== Energy and central carbon metabolites in human small airway epithelial cells over the first day of hMPV or RSV infection ==

Primary human small airway epithelial cells were switched to basal medium without growth factors and then infected with human metapneumovirus (hMPV, multiplicity of infection 3) or respiratory syncytial virus (RSV), and harvested at 0, 6, 15 and 24 hours. Both are negative-strand RNA viruses of the family Pneumoviridae that cause lower respiratory tract disease, especially in infants. Polar metabolites of glycolysis, the pentose phosphate pathway, the citric acid cycle and energy metabolism were measured in the cells.

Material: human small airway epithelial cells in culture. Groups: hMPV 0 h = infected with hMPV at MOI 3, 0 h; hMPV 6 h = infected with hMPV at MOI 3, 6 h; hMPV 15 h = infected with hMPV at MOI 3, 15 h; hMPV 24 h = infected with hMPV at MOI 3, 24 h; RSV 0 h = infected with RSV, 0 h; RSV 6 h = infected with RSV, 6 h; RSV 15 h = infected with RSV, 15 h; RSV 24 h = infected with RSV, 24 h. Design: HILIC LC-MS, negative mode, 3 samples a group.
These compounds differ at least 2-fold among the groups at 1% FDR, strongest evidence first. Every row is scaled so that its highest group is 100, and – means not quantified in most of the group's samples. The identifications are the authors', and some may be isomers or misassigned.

Metabolite	hMPV 0 h	hMPV 6 h	hMPV 15 h	hMPV 24 h	RSV 0 h	RSV 6 h	RSV 15 h	RSV 24 h
AMP	9	20	48	19	8	4	100	92
NADH	30	69	27	10	57	67	67	100
ATP	96	56	54	28	68	100	14	8
Fructose 1,6-bisphosphate	63	43	17	19	36	100	16	30
Acetyl-CoA	49	44	46	19	35	78	100	88
NADP+	100	38	46	35	24	57	28	25
Pentose phosphate	30	41	47	38	35	32	68	100
6-Phosphogluconic acid	95	84	100	81	62	71	46	27
Hexose phosphate	46	55	100	63	51	40	46	33
2-Phosphoglyceric acid or 3-Phosphoglyceric acid	58	57	52	49	47	100	28	61
Sedoheptulose 7-phosphate	52	63	76	41	39	53	90	100
Citric acid or Isocitric acid	64	46	100	67	59	50	70	38
ADP	64	81	100	47	44	42	96	50

In RSV-infected cells ATP stays high through 6 h and then falls sharply by 15 and 24 h, while AMP peaks at the same late times. The same pattern is milder with hMPV, where ATP declines steadily and AMP peaks at 15 h. No uninfected cells were sampled at the later times, so time in growth-factor-free medium may contribute alongside infection.